Protein levels across ten commonly used human cell lines (1 to 212 of 2544)

Whole-cell lysates of ten widely used human cell lines were digested, split into high-pH reversed-phase fractions and measured by label-free mass spectrometry, as part of a resource charting proteomes across many organisms. The lines are A549 (lung adenocarcinoma), AsPC-1 (pancreatic adenocarcinoma), GAMG and U87 (glioma), HaCaT (immortalized keratinocytes), HEK293 (embryonic kidney), HepG2 (hepatoblastoma), MCF7 (breast adenocarcinoma), PC3 (prostate carcinoma) and RKO (colon carcinoma). Each line's level is shown relative to the line where the protein is most abundant.

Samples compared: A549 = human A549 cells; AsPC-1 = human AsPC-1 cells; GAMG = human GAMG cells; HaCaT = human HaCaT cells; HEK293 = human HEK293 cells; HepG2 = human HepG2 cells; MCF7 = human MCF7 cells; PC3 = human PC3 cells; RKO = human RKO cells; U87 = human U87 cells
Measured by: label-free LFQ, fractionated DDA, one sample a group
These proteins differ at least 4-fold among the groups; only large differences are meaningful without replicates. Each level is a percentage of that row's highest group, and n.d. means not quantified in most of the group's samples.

symbol,protein_id,protein_name,A549,AsPC-1,GAMG,HaCaT,HEK293,HepG2,MCF7,PC3,RKO,U87
VIM,P08670,Vimentin,41,4,72,3,18,2,4,49,<1,100
FLNA,P21333,Filamin-A,70,44,100,36,28,15,25,40,25,49
PLEC,Q15149,Plectin,64,29,41,35,9,9,34,100,9,45
KRT8,P05787,"Keratin, type II cytoskeletal 8",69,88,<1,41,2,33,100,14,<1,<1
KRT18,P05783,"Keratin, type I cytoskeletal 18",86,79,4,27,2,38,100,16,<1,<1
ALDH1A1,P00352,Aldehyde dehydrogenase 1A1,100,<1,<1,<1,2,18,<1,<1,<1,<1
AHNAK,Q09666,Neuroblast differentiation-associated protein AHNAK,61,42,90,100,12,23,48,73,34,85
KRT14,P02533,"Keratin, type I cytoskeletal 14",2,64,2,100,<1,3,5,2,<1,1
FLNB,O75369,Filamin-B,88,100,97,50,16,37,18,85,13,32
KRT5,P13647,"Keratin, type II cytoskeletal 5",<1,79,<1,100,<1,2,<1,<1,<1,<1
MYH9,P35579,Myosin-9,68,74,100,54,23,7,17,53,44,94
ANXA2/ANXA2P2,P07355,Annexin A2,100,62,88,69,17,2,19,79,33,62
FLNC,Q14315,Filamin-C,n.d.,19,26,<1,<1,<1,<1,39,<1,100
ACTN4,O43707,Alpha-actinin-4,96,100,49,37,20,31,32,53,21,66
KRT17,Q04695,"Keratin, type I cytoskeletal 17",<1,100,<1,40,<1,<1,2,1,<1,n.d.
AKR1B10,O60218,Aldo-keto reductase family 1 member B10,100,<1,<1,<1,1,3,<1,<1,n.d.,<1
KRT6A,P02538,"Keratin, type II cytoskeletal 6A",<1,99,<1,100,<1,2,<1,<1,<1,<1
KRT7,P08729,"Keratin, type II cytoskeletal 7",56,100,<1,79,<1,<1,<1,30,n.d.,<1
HSPA1A/HSPA1B,P0DMV8,Heat shock 70 kDa protein 1A,41,36,20,48,100,30,46,50,37,14
ANXA1,P04083,Annexin A1,72,35,49,48,3,<1,<1,17,2,100
LMNA,P02545,Prelamin-A/C,56,56,67,89,12,44,44,68,15,100
G6PD,P11413,Glucose-6-phosphate 1-dehydrogenase,100,20,28,12,4,11,42,15,5,14
VCL,P18206,Vinculin,43,35,30,27,13,8,10,100,7,42
TKT,P29401,Transketolase,100,43,67,26,19,32,29,34,19,33
ACTN1,P12814,Alpha-actinin-1,39,48,29,35,8,24,34,100,28,43
P4HB,P07237,Protein disulfide-isomerase,44,41,44,32,15,100,48,67,29,44
SPTBN1,Q01082,"Spectrin beta chain, non-erythrocytic 1",70,57,30,32,28,100,13,45,19,26
KRT13,A1A4E9,Keratin 13,2,76,<1,100,<1,4,2,<1,<1,<1
AKR1C3,P42330,Aldo-keto reductase family 1 member C3,100,<1,5,<1,2,31,<1,2,n.d.,4
AKR1B1,P15121,Aldo-keto reductase family 1 member B1,88,7,34,6,9,8,<1,n.d.,n.d.,100
HSPB1,P04792,Heat shock protein beta-1,41,33,49,38,<1,4,100,29,40,30
B4DE59,B4DE59,"cDNA FLJ60424, highly similar to Junction plakoglobin",24,78,1,93,1,19,100,33,n.d.,<1
GLUD1,P00367,"Glutamate dehydrogenase 1, mitochondrial",20,15,10,27,12,100,12,7,12,18
MYOF,Q9NZM1,Myoferlin,52,100,34,72,<1,<1,14,40,<1,31
AKR1C2,P52895,Aldo-keto reductase family 1 member C2,100,<1,6,<1,2,31,<1,<1,n.d.,6
DHRS2,Q13268,"Dehydrogenase/reductase SDR family member 2, mitochondrial",<1,<1,<1,<1,<1,100,n.d.,n.d.,n.d.,n.d.
ALDH3A1,P30838,"Aldehyde dehydrogenase, dimeric NADP-preferring",100,2,<1,2,<1,<1,<1,2,<1,<1
S100A6,P06703,Protein S100-A6,46,29,38,31,n.d.,3,14,100,29,57
PGD,P52209,"6-phosphogluconate dehydrogenase, decarboxylating",100,18,16,15,10,21,15,19,19,23
PRDX6,P30041,Peroxiredoxin-6,30,42,21,31,32,44,23,100,34,31
SFN,P31947,14-3-3 protein sigma,12,100,14,69,1,11,25,32,15,12
NAMPT,P43490,Nicotinamide phosphoribosyltransferase,25,30,16,18,11,9,20,18,14,100
CKB,P12277,Creatine kinase B-type,<1,14,<1,2,100,22,<1,<1,<1,n.d.
LGALS1,P09382,Galectin-1,34,8,65,10,<1,11,26,60,39,100
PDIA4,P13667,Protein disulfide-isomerase A4,51,55,63,25,24,100,68,64,42,47
UGDH,O60701,UDP-glucose 6-dehydrogenase,100,3,9,4,6,69,23,13,6,9
KRT19,P08727,"Keratin, type I cytoskeletal 19",16,51,<1,58,<1,17,100,18,<1,n.d.
NEFM,P07197,Neurofilament medium polypeptide,<1,n.d.,<1,n.d.,100,n.d.,<1,<1,n.d.,<1
SLC3A2,P08195,Amino acid transporter heavy chain SLC3A2,67,100,18,51,14,42,85,10,12,18
PLS3,P13797,Plastin-3,55,100,22,50,48,17,19,66,9,21
DSP,P15924,Desmoplakin,16,92,<1,100,17,44,53,7,<1,1
ANXA5,P08758,Annexin A5,52,36,51,25,33,51,35,99,52,100
LDHB,P07195,L-lactate dehydrogenase B chain,100,39,67,37,87,<1,<1,47,97,79
SERPINB5,P36952,Serpin B5,n.d.,28,<1,100,n.d.,2,<1,20,<1,<1
PYGB,P11216,"Glycogen phosphorylase, brain form",37,12,42,46,5,18,19,100,10,36
ACLY,P53396,ATP-citrate synthase,100,49,34,24,42,37,36,26,29,67
PEBP1,P30086,Phosphatidylethanolamine-binding protein 1,41,34,17,30,26,100,39,36,23,34
MYH14,Q7Z406,Myosin-14,4,100,5,30,1,6,23,3,2,3
TLN1,Q9Y490,Talin-1,82,51,92,21,26,38,20,45,40,100
TMSB4X,P62328,Thymosin beta-4,100,56,68,39,10,6,27,55,9,67
RRBP1,Q9P2E9,Ribosome-binding protein 1,31,25,40,19,8,100,23,27,15,25
AKAP12,Q02952,A-kinase anchor protein 12,13,<1,100,<1,22,<1,<1,28,<1,73
PARP1,P09874,Poly [ADP-ribose] polymerase 1,33,48,21,44,100,46,30,63,38,26
IQGAP1,P46940,Ras GTPase-activating-like protein IQGAP1,94,45,82,100,25,27,45,50,26,97
UCHL1,P09936,Ubiquitin carboxyl-terminal hydrolase isozyme L1,78,39,44,n.d.,38,n.d.,<1,n.d.,n.d.,100
MSN,P26038,Moesin,100,74,73,65,33,15,28,94,12,78
FSCN1,Q16658,Fascin,54,100,24,86,43,32,5,99,36,41
EPPK1,P58107,Epiplakin,n.d.,29,<1,37,30,10,100,1,n.d.,n.d.
HYOU1,Q9Y4L1,Hypoxia up-regulated protein 1,17,38,45,32,20,100,61,60,27,23
MVP,Q14764,Major vault protein,38,20,31,17,<1,3,4,5,2,100
KRT15,P19012,"Keratin, type I cytoskeletal 15",n.d.,<1,<1,100,n.d.,<1,<1,<1,n.d.,n.d.
NPEPPS,P55786,Puromycin-sensitive aminopeptidase,39,42,34,26,30,43,31,100,24,24
PCK2,Q16822,"Phosphoenolpyruvate carboxykinase [GTP], mitochondrial",5,12,<1,11,4,100,19,3,3,5
EZR,P15311,Ezrin,56,96,27,100,33,25,25,35,17,15
EML4,Q9HC35,Echinoderm microtubule-associated protein-like 4,17,7,8,6,7,100,6,7,8,8
CSTB,P04080,Cystatin-B,32,62,53,34,38,28,24,100,30,98
AHNAK2,Q8IVF2,Protein AHNAK2,100,1,45,70,<1,n.d.,<1,28,n.d.,92
PDIA6,Q15084,Protein disulfide-isomerase A6,50,49,43,23,27,100,55,62,39,31
TAGLN2,P37802,Transgelin-2,100,61,60,62,61,1,49,80,10,55
MAP1B,P46821,Microtubule-associated protein 1B,76,<1,92,<1,18,5,<1,27,n.d.,100
IDH1,O75874,Isocitrate dehydrogenase [NADP] cytoplasmic,38,16,18,23,7,100,15,17,14,30
NASP,P49321,Nuclear autoantigenic sperm protein,29,37,42,30,100,44,35,18,47,32
CALU,O43852,Calumenin,38,36,76,21,25,74,39,56,31,100
MAP4,E7EVA0,Microtubule-associated protein,46,38,100,24,40,42,27,87,31,82
AARS1,P49588,"Alanine--tRNA ligase, cytoplasmic",67,58,18,49,26,57,84,40,24,100
ITGB4,P16144,Integrin beta-4,13,43,1,100,n.d.,<1,4,25,n.d.,n.d.
GSTP1,P09211,Glutathione S-transferase P,93,100,56,96,46,2,<1,48,56,50
TRIM29,Q14134,Tripartite motif-containing protein 29,n.d.,100,n.d.,88,n.d.,<1,<1,n.d.,n.d.,n.d.
S100A4,P26447,Protein S100-A4,100,<1,<1,6,<1,n.d.,3,4,n.d.,n.d.
ASS1,P00966,Argininosuccinate synthase,<1,100,<1,40,<1,8,58,<1,<1,9
S100A2,P29034,Protein S100-A2,n.d.,19,n.d.,45,n.d.,n.d.,<1,22,100,n.d.
BASP1,P80723,Brain acid soluble protein 1,100,40,95,2,18,<1,33,30,n.d.,28
NQO1,P15559,NAD(P)H dehydrogenase [quinone] 1,100,28,42,14,1,38,15,10,6,15
ANXA6,E5RK69,Annexin,23,4,100,<1,34,49,29,76,22,37
DPYSL2,Q16555,Dihydropyrimidinase-related protein 2,100,12,85,18,14,56,13,39,14,93
IVL,P07476,Involucrin,n.d.,<1,n.d.,100,n.d.,<1,n.d.,n.d.,n.d.,n.d.
ANXA7,P20073,Annexin A7,28,26,17,27,13,18,19,100,14,23
ALDH18A1,P54886,Delta-1-pyrroline-5-carboxylate synthase,22,29,21,25,33,100,35,24,51,27
ALDH1A3,P47895,Retinaldehyde dehydrogenase 3,4,59,20,67,<1,3,<1,100,n.d.,58
NEFL,P07196,Neurofilament light polypeptide,n.d.,n.d.,n.d.,<1,100,n.d.,<1,38,n.d.,n.d.
CA2,P00918,Carbonic anhydrase 2,<1,<1,n.d.,64,100,<1,<1,n.d.,2,n.d.
TPM4,P67936,Tropomyosin alpha-4 chain,45,32,61,21,17,19,38,8,37,100
PPL,O60437,Periplakin,3,78,3,100,n.d.,2,38,5,n.d.,n.d.
ANXA4,P09525,Annexin A4,100,17,21,36,6,56,20,19,8,31
ANXA3,P12429,Annexin A3,36,100,<1,39,3,2,4,34,n.d.,<1
WDR1,Q53GN4,WD repeat-containing protein 1,56,29,100,29,20,50,30,49,40,89
NES,P48681,Nestin,2,<1,n.d.,<1,<1,<1,11,100,2,10
PSAT1,Q9Y617,Phosphoserine aminotransferase,38,47,19,58,45,100,12,18,15,46
UTRN,P46939,Utrophin,14,5,21,8,13,100,5,25,2,13
H1-5,P16401,Histone H1.5,21,68,100,49,<1,29,63,n.d.,n.d.,56
DSTN,P60981,Destrin,67,31,100,34,13,20,28,35,21,23
IGF2BP1,Q9NZI8,Insulin-like growth factor 2 mRNA-binding protein 1,32,11,6,3,51,100,<1,2,2,5
ALPP,P05187,"Alkaline phosphatase, placental type",n.d.,100,n.d.,25,n.d.,<1,n.d.,n.d.,n.d.,n.d.
S100A8,P05109,Protein S100-A8,n.d.,100,n.d.,<1,n.d.,n.d.,n.d.,<1,n.d.,n.d.
PSME1,Q06323,Proteasome activator complex subunit 1,49,94,42,40,13,100,68,44,38,37
FH,P07954,"Fumarate hydratase, mitochondrial",23,34,38,67,25,53,18,100,44,41
SOD2,P04179,"Superoxide dismutase [Mn], mitochondrial",9,24,23,17,17,70,6,22,11,100
PYGL,P06737,"Glycogen phosphorylase, liver form",22,71,29,69,23,26,40,100,11,6
PRDX2,P32119,Peroxiredoxin-2,<1,60,13,53,58,64,76,100,82,22
MX1,P20591,Interferon-induced GTP-binding protein Mx1,<1,100,<1,<1,n.d.,n.d.,n.d.,<1,<1,n.d.
MYH10,P35580,Myosin-10,36,15,31,7,61,100,25,19,n.d.,n.d.
ACTBL2,Q562R1,Beta-actin-like protein 2,3,10,4,3,100,<1,<1,5,2,25
PHGDH,O43175,D-3-phosphoglycerate dehydrogenase,22,80,12,61,100,99,74,57,27,47
SERPINH1,P50454,Serpin H1,31,67,1,62,9,66,100,25,55,58
PDLIM1,O00151,PDZ and LIM domain protein 1,38,64,41,100,20,47,5,55,n.d.,16
GSTO1,P78417,Glutathione S-transferase omega-1,45,25,40,29,36,69,23,25,77,100
HK1,P19367,Hexokinase-1,16,28,31,35,23,2,54,100,27,92
KRT4,P19013,"Keratin, type II cytoskeletal 4",1,5,<1,100,n.d.,<1,<1,n.d.,n.d.,n.d.
LCP1,P13796,Plastin-2,n.d.,23,1,n.d.,n.d.,n.d.,<1,21,100,4
TXNRD1,Q16881,"Thioredoxin reductase 1, cytoplasmic",100,35,54,10,15,18,14,72,15,26
CTNNA1,P35221,Catenin alpha-1,43,100,26,76,12,12,50,n.d.,10,18
RTN4,Q9NQC3,Reticulon-4,64,32,65,42,16,35,26,76,41,100
H1-0,P07305,Histone H1.0,15,46,2,40,10,100,17,52,9,3
ZYX,Q15942,Zyxin,26,21,42,17,8,9,16,100,64,41
S100A10,P60903,Protein S100-A10,100,77,35,78,10,2,21,44,3,26
PFKP,Q01813,"ATP-dependent 6-phosphofructokinase, platelet type",98,28,80,52,27,2,100,51,29,91
KRT86,O43790,"Keratin, type II cuticular Hb6",79,100,2,2,<1,n.d.,57,57,n.d.,n.d.
CKAP4,Q07065,Cytoskeleton-associated protein 4,78,21,75,74,35,99,33,100,20,87
MYL6,P60660,Myosin light polypeptide 6,65,65,94,49,33,22,31,56,48,100
KYNU,Q16719,Kynureninase,100,43,27,<1,<1,11,16,n.d.,n.d.,93
FABP5,Q01469,Fatty acid-binding protein 5,42,48,n.d.,16,54,32,40,91,100,35
MKI67,P46013,Proliferation marker protein Ki-67,40,100,41,72,43,2,38,28,63,25
RCN1,Q15293,Reticulocalbin-1,60,24,65,41,28,38,50,35,19,100
ITGB1,P05556,Integrin beta-1,100,30,50,32,12,44,20,84,70,92
FABP1,P07148,"Fatty acid-binding protein, liver",n.d.,<1,n.d.,n.d.,n.d.,100,n.d.,n.d.,n.d.,n.d.
COL6A3,P12111,Collagen alpha-3(VI) chain,n.d.,n.d.,63,n.d.,n.d.,n.d.,n.d.,<1,n.d.,100
S100A11,P31949,Protein S100-A11,58,100,62,94,25,6,85,80,47,98
VIL1,P09327,Villin-1,<1,n.d.,n.d.,n.d.,n.d.,100,n.d.,n.d.,n.d.,n.d.
POR,P16435,NADPH--cytochrome P450 reductase,43,24,34,8,12,100,32,20,18,24
FDXR,P22570,"NADPH:adrenodoxin oxidoreductase, mitochondrial",34,30,5,21,12,100,38,16,14,12
TPM1,A0A0K0K1I0,,50,49,100,14,8,9,31,5,5,11
B2RCM3,B2RCM3,Calpain-2 catalytic subunit,65,43,33,37,14,1,3,81,41,100
SEPT9,Q1WWK5,SEPT9 protein,54,53,65,46,24,46,66,100,20,49
S100A9,P06702,Protein S100-A9,n.d.,100,<1,<1,n.d.,n.d.,<1,<1,<1,<1
NT5E,P21589,5'-nucleotidase,9,10,36,5,n.d.,11,<1,6,<1,100
KRT1,P04264,"Keratin, type II cytoskeletal 1",47,92,15,100,26,22,19,35,12,47
HMGCS1,Q01581,"Hydroxymethylglutaryl-CoA synthase, cytoplasmic",11,100,48,6,14,14,11,8,7,4
MARCKS,P29966,Myristoylated alanine-rich C-kinase substrate,46,87,100,97,92,67,2,49,7,57
SH3BGRL3,Q9H299,SH3 domain-binding glutamic acid-rich-like protein 3,17,24,45,29,3,6,22,86,27,100
CD44,P16070,CD44 antigen,58,9,100,27,11,n.d.,n.d.,31,18,79
CAVIN1,Q6NZI2,Caveolae-associated protein 1,57,58,88,100,1,1,n.d.,n.d.,5,81
BLVRB,P30043,Flavin reductase (NADPH),100,71,30,27,7,17,58,40,20,82
CTSD,P07339,Cathepsin D,71,16,50,78,15,93,100,25,11,41
MYL12B/MYL12A,O14950,Myosin regulatory light chain 12B,59,78,100,60,25,18,24,52,48,87
P4HA1,Q5VSQ6,Prolyl 4-hydroxylase subunit alpha-1,11,9,18,11,10,29,19,100,7,12
TXNDC5,Q86UY0,Thioredoxin domain-containing protein 5,32,33,41,17,18,100,48,32,40,33
CLIC4,Q9Y696,Chloride intracellular channel protein 4,20,59,50,22,42,44,20,56,21,100
HMGA1,P17096,High mobility group protein HMG-I/HMG-Y,37,35,15,34,15,42,20,100,74,83
CAPN1,P07384,Calpain-1 catalytic subunit,45,100,34,61,11,25,54,37,21,36
ITGA6,P23229,Integrin alpha-6,10,26,4,100,<1,15,<1,35,<1,<1
GOT1,P17174,"Aspartate aminotransferase, cytoplasmic",26,38,38,50,21,100,33,26,16,37
PRDX5,P30044,"Peroxiredoxin-5, mitochondrial",65,49,76,80,19,66,71,100,30,59
CAV1,Q03135,Caveolin-1,25,81,100,95,<1,<1,<1,23,3,72
CALD1,E7EX44,Caldesmon 1,36,12,62,7,12,19,n.d.,15,10,100
PGM1,P36871,Phosphoglucomutase-1,36,47,50,15,16,71,9,100,15,64
ANXA11,Q6ICS0,Annexin,51,65,4,58,24,19,24,100,18,31
TGM2,P21980,Protein-glutamine gamma-glutamyltransferase 2,83,100,54,1,<1,16,2,59,<1,50
ANXA8L1,Q5VT79,Annexin A8-like protein 1,6,81,7,100,n.d.,2,n.d.,n.d.,n.d.,n.d.
GFPT1,Q06210,Glutamine--fructose-6-phosphate aminotransferase [isomerizing] 1,48,62,40,21,22,100,49,80,53,74
JUP,P14923,Junction plakoglobin,35,69,4,100,5,21,31,11,n.d.,2
ACAT1,P24752,"Acetyl-CoA acetyltransferase, mitochondrial",38,19,41,29,60,100,26,50,36,23
LASP1,Q14847,LIM and SH3 domain protein 1,100,53,54,67,9,45,25,51,36,41
DPYSL5,Q9BPU6,Dihydropyrimidinase-related protein 5,7,n.d.,2,n.d.,22,87,n.d.,100,2,83
LONP1,K7EKE6,"Lon protease homolog, mitochondrial",37,21,30,18,48,59,29,100,39,90
TFRC,P02786,Transferrin receptor protein 1,28,92,100,23,18,33,89,90,55,60
ALDH2,P05091,"Aldehyde dehydrogenase, mitochondrial",41,26,13,4,11,100,n.d.,<1,43,10
BSG,P35613,Basigin,28,68,34,30,58,100,23,55,46,23
NHERF1,O14745,Na(+)/H(+) exchange regulatory cofactor NHE-RF1,19,16,14,29,8,59,100,21,19,10
PTMA,P06454,Prothymosin alpha,67,91,25,24,74,62,100,100,84,43
UGGT1,Q9NYU2,UDP-glucose:glycoprotein glucosyltransferase 1,39,43,25,35,20,100,35,32,13,36
EPHX1,P07099,Epoxide hydrolase 1,100,13,23,13,12,64,10,85,7,19
PYCR1,P32322,"Pyrroline-5-carboxylate reductase 1, mitochondrial",18,16,7,3,15,100,40,13,23,10
A0A384MTJ7,A0A384MTJ7,aldehyde dehydrogenase (NAD(+)),25,10,15,4,15,100,10,10,27,13
RPS6KA3,P51812,Ribosomal protein S6 kinase alpha-3,29,14,20,26,21,100,18,30,11,24
CSDE1,O75534,Cold shock domain-containing protein E1,36,44,71,46,56,19,100,48,43,43
ETFA,P13804,"Electron transfer flavoprotein subunit alpha, mitochondrial",81,29,21,49,45,100,61,26,27,38
LGALS3,P17931,Galectin-3,33,66,59,100,5,15,59,79,9,90
MYO1C,O00159,Unconventional myosin-Ic,100,31,51,73,16,30,41,45,26,46
CTSB,P07858,Cathepsin B,53,33,31,28,9,98,9,10,6,100
MAP1A,P78559,Microtubule-associated protein 1A,1,<1,1,<1,<1,<1,<1,2,<1,100
ASPH,Q12797,Aspartyl/asparaginyl beta-hydroxylase,100,26,21,16,14,49,22,58,21,94
LMAN1,P49257,Protein ERGIC-53,35,28,27,42,30,100,30,67,9,28
CTNND1,O60716,Catenin delta-1,54,100,33,86,22,53,38,42,20,31
DBI,P07108,Acyl-CoA-binding protein,56,47,51,36,17,100,68,47,25,76
LIMA1,Q9UHB6,LIM domain and actin-binding protein 1,4,95,82,100,16,20,18,17,16,52
COTL1,Q14019,Coactosin-like protein,86,100,43,49,17,12,16,67,37,83
ACSL3,O95573,Fatty acid CoA ligase Acsl3,36,21,27,35,11,100,18,25,16,28
GSN,P06396,Gelsolin,31,30,41,99,4,23,85,42,15,100
DPYSL3,Q14195,Dihydropyrimidinase-related protein 3,19,n.d.,100,12,25,n.d.,n.d.,31,n.d.,39
PLIN3,O60664,Perilipin-3,51,25,84,40,11,61,42,81,43,100
HLA-A,P04439,"HLA class I histocompatibility antigen, A alpha chain",11,100,99,49,8,42,10,32,41,49
EHD1,Q9H4M9,EH domain-containing protein 1,59,57,87,72,13,25,25,100,37,99

Cytoskeletal proteins account for much of the variation between lines. Vimentin is highest in the glioma and mesenchymal-like lines (U87, GAMG, PC3, A549) and lowest in MCF7, HepG2, HaCaT, AsPC-1 and RKO, while the basal keratins KRT5, KRT14, KRT17 and KRT6A are largely confined to HaCaT and AsPC-1. A549 stands out for NRF2-driven detoxification and NADPH-producing enzymes (ALDH1A1, AKR1B10, AKR1C3, G6PD, TKT), in line with this line's well-known KEAP1 defect; note that each line was measured from a single preparation.